## Soluble proteome of baker's yeast after 10 and 30 min at 46 °C

Saccharomyces cerevisiae cultures grown at 25 °C were exposed to a severe, near-lethal heat shock at 46 °C for 10 or 30 minutes. The soluble fraction of the lysate was analysed. Proteins that misfold or undergo phase separation under heat leave this fraction and sediment with insoluble material, so a drop here mainly reflects a loss of solubility and not necessarily degradation.

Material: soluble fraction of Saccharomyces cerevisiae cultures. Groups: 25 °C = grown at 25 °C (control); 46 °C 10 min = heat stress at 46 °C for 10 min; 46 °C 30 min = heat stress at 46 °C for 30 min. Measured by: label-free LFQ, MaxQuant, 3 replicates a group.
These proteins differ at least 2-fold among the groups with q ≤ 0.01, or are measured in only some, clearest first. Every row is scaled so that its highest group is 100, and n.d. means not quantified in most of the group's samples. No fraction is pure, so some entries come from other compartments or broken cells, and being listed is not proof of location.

| symbol | accession | 25 °C | 46 °C 10 min | 46 °C 30 min |
| --- | --- | --- | --- | --- |
| ARO1 | P08566 | 100 | 36 | <1 |
| RRP5 | Q05022 | 100 | 5 | <1 |
| ARI1 | P53111 | 100 | 26 | <1 |
| MAP1 | Q01662 | 100 | 3 | <1 |
| SPT16 | P32558 | 100 | 42 | <1 |
| ECM29 | P38737 | 100 | 18 | <1 |
| NEW1 | Q08972 | 100 | 9 | <1 |
| YNL108C | P53929 | 100 | 2 | <1 |
| YKL033W-A | Q86ZR7 | 100 | 5 | <1 |
| GCN20 | P43535 | 100 | 17 | <1 |
| HAS1 | Q03532 | 100 | 20 | 2 |
| DRS1 | P32892 | 100 | 8 | 1 |
| MAE1 | P36013 | 100 | 20 | 3 |
| DBP2 | P24783 | 100 | 2 | n.d. |
| LEU1 | P07264 | 100 | 36 | 4 |
| NUG1 | P40010 | 100 | 5 | 2 |
| EFM5 | P53200 | 100 | 17 | 3 |
| BCP1 | Q06338 | 100 | 3 | n.d. |
| DED1 | P06634 | 100 | 20 | 2 |
| TPA1 | P40032 | 100 | 56 | 4 |
| TUM1 | Q08686 | 100 | 63 | 3 |
| ETT1 | Q08421 | 100 | 2 | n.d. |
| YGL039W | P53183 | 100 | 18 | 3 |
| KEL3 | Q08979 | 100 | 44 | 3 |
| RNA1 | P11745 | 100 | 38 | 4 |
| OLA1 | P38219 | 100 | 4 | 3 |
| ACC1 | Q00955 | 100 | 59 | 4 |
| APA1 | P16550 | 100 | 16 | 5 |
| DBP3 | P20447 | 100 | 3 | n.d. |
| ARB1 | P40024 | 100 | 58 | 10 |
| MCA1 | Q08601 | 94 | 100 | 7 |
| TSR4 | P25040 | 100 | 3 | 5 |
| ITC1 | P53125 | 100 | 7 | 2 |
| YEF3 | P16521 | 100 | 42 | 8 |
| SUP45 | P12385 | 100 | 6 | n.d. |
| GCN1 | P33892 | 100 | 73 | 10 |
| GLT1 | Q12680 | 100 | 93 | 11 |
| EFM4 | P40516 | 100 | 3 | 4 |
| CDC39 | P25655 | 100 | 8 | 80 |
| GBP2 | P25555 | 100 | 6 | n.d. |
| YGK1 | P53144 | 62 | 100 | 8 |
| EMW1 | P42842 | 100 | 8 | 11 |
| TOP2 | P06786 | 100 | 31 | 8 |
| CKI1 | P20485 | 100 | 11 | 8 |
| NOG1 | Q02892 | 100 | 15 | 10 |
| CAM1 | P29547 | 100 | 37 | 11 |
| SLT2 | Q00772 | 100 | 72 | 4 |
| TEF4 | P36008 | 100 | 24 | 14 |
| SEC53 | P07283 | 100 | 48 | 15 |
| BEM2 | P39960 | 100 | 7 | 10 |
| MLP1 | Q02455 | 100 | 15 | 13 |
| UBP6 | P43593 | 100 | 58 | 14 |
| BFR2 | Q06631 | 100 | 39 | 6 |
| MCM2 | P29469 | 100 | 17 | 11 |
| GGA2 | P38817 | 100 | 35 | 9 |
| MES1 | P00958 | 100 | 91 | 17 |
| YPK1 | P12688 | 100 | 76 | 16 |
| SEC18 | P18759 | 100 | 76 | 8 |
| KRE33 | P53914 | 100 | 9 | n.d. |
| DBP9 | Q06218 | 100 | 50 | 14 |
| NUM1 | Q00402 | 100 | 25 | 8 |
| RSC6 | P25632 | 100 | 19 | 10 |
| ACO2 | P39533 | 100 | 59 | 16 |
| ECM21 | P38167 | 100 | 21 | 12 |
| ISW1 | P38144 | 100 | 28 | 9 |
| GUS1 | P46655 | 100 | 71 | 18 |
| MSS116 | P15424 | 76 | 100 | 9 |
| MAS1 | P10507 | 100 | 53 | 11 |
| MRN1 | Q08925 | 100 | 18 | 16 |
| PRP43 | P53131 | 100 | 42 | 10 |
| PRT1 | P06103 | 100 | 12 | n.d. |
| RVS167 | P39743 | 100 | 71 | 17 |
| COG8 | Q04632 | 100 | 31 | 10 |
| VID27 | P40157 | 100 | 10 | n.d. |
| RPA49 | Q01080 | 100 | 84 | 16 |
| RPF2 | P36160 | 100 | 80 | 18 |
| NNT1 | Q05874 | 100 | 15 | n.d. |
| UTP10 | P42945 | 100 | 17 | 11 |
| RSP5 | P39940 | 100 | 58 | 15 |
| POP8 | P38208 | 100 | 17 | 12 |
| SRO9 | P25567 | 100 | 34 | 20 |
| MYO1 | P08964 | 100 | 15 | n.d. |
| STE23 | Q06010 | 100 | 9 | n.d. |
| ISW2 | Q08773 | 100 | 12 | n.d. |
| TIF5 | P38431 | 100 | 37 | 18 |
| TIF35 | Q04067 | 100 | 42 | 16 |
| YLR179C | Q06252 | 100 | 74 | 26 |
| FAA4 | P47912 | 100 | 24 | 13 |
| ERG8 | P24521 | 100 | 61 | 23 |
| SLY1 | P22213 | 100 | 48 | 15 |
| CMK2 | P22517 | 100 | 69 | 13 |
| SFH1 | Q06168 | 100 | 56 | 15 |
| ACL4 | Q03771 | 100 | 16 | 26 |
| HDA1 | P53973 | 100 | 42 | 15 |
| PYP1 | P53981 | 100 | 66 | 23 |
| HEM13 | P11353 | 100 | 77 | 25 |
| BUD6 | P41697 | 100 | 45 | 18 |
| SCP160 | P06105 | 100 | 62 | 26 |
| RBG1 | P39729 | 100 | 37 | 24 |
| POL5 | P39985 | 100 | 17 | n.d. |
| REX4 | Q08237 | 100 | 16 | n.d. |
| MAK16 | P10962 | 100 | 22 | 28 |
| HCH1 | P53834 | 100 | 46 | 17 |
| SSZ1 | P38788 | 100 | 39 | 23 |
| BLM10 | P43583 | 100 | 17 | n.d. |
| CDC28 | P00546 | 100 | 69 | 17 |
| ALT1 | P52893 | 100 | 66 | 28 |
| NMA1 | Q06178 | 22 | 44 | 100 |
| NOP2 | P40991 | 100 | 73 | 21 |
| HEM4 | P06174 | 100 | 18 | n.d. |
| KTR1 | P27810 | 100 | 23 | 19 |
| TOM70 | P07213 | 100 | 21 | 34 |
| ECM16 | Q04217 | 74 | 100 | 22 |
| ZUO1 | P32527 | 100 | 31 | 25 |
| UTH1 | P36135 | 100 | 49 | 23 |
| MIT1 | P40002 | 100 | 27 | n.d. |
| KES1 | P35844 | 100 | 76 | 22 |
| TFA2 | P36145 | 100 | 33 | 25 |
| YBR053C | P38235 | 23 | 45 | 100 |
| SAM1 | P10659 | 100 | 96 | 36 |
| NAM7 | P30771 | 100 | 43 | 22 |
| MYO2 | P19524 | 100 | 100 | 26 |
| PUB1 | P32588 | 57 | 100 | 23 |
| PAF1 | P38351 | 100 | 23 | n.d. |
| VPS4 | P52917 | 73 | 100 | 28 |
| TOM20 | P35180 | 100 | 44 | 27 |
| YTM1 | Q12024 | 100 | 26 | 25 |
| HIT1 | P46973 | 100 | 62 | 28 |
| HSP150 | P32478 | 100 | 79 | 29 |
| ERB1 | Q04660 | 100 | 70 | 28 |
| SPN1 | Q06505 | 100 | 67 | 30 |
| DUS3 | Q06053 | 100 | 47 | 31 |
| MSC6 | Q08818 | 100 | 30 | n.d. |
| HOG1 | P32485 | 62 | 100 | 28 |
| RRT2 | P38332 | 100 | 28 | n.d. |
| RRB1 | Q04225 | 100 | 79 | 32 |
| CFD1 | P40558 | 100 | 30 | n.d. |
| NOB1 | Q08444 | 100 | 31 | n.d. |
| ECT1 | P33412 | 100 | 74 | 30 |
| AAH1 | P53909 | 100 | 90 | 32 |
| RSC8 | P43609 | 100 | 45 | 31 |
| PAB1 | P04147 | 100 | 80 | 43 |
| MYO5 | Q04439 | 100 | 45 | n.d. |
| BPL1 | P48445 | 32 | 56 | 100 |
| LEU9 | Q12166 | 100 | 61 | 36 |
| MSH6 | Q03834 | 100 | 75 | 32 |
| MCM5 | P29496 | 100 | 41 | 33 |
| YKL069W | P36088 | 100 | 33 | n.d. |
| RAP1 | P11938 | 100 | 46 | 35 |
| GLN4 | P13188 | 100 | 92 | 38 |
| PDR5 | P33302 | 100 | 35 | 66 |
| GPD2 | P41911 | 95 | 100 | 46 |
| ARP8 | Q12386 | 90 | 100 | 39 |
| SSE1 | P32589 | 74 | 100 | 46 |
| PIL1 | P53252 | 100 | 82 | 45 |
| DLD3 | P39976 | 41 | 55 | 100 |
| ARC1 | P46672 | 100 | 85 | 45 |
| IMD4 | P50094 | 55 | 46 | 100 |
| RPS10A/RPS10B | Q08745 | 100 | 67 | 48 |
| HSP104 | P31539 | 48 | 75 | 100 |
| URA5 | P13298 | 49 | 72 | 100 |

Most rows that vary are highest in unstressed cells and fall steeply by 30 minutes at 46 °C. Many of them are RNA helicases and ribosome biogenesis or translation factors, such as DED1, DBP2, DRS1, HAS1, NUG1, RRP5 and NEW1, which fits the known heat-induced condensation of these factors. Large multidomain enzymes such as ARO1 and ACC1 also drop, and several proteins were not detected in the soluble fraction at 30 minutes.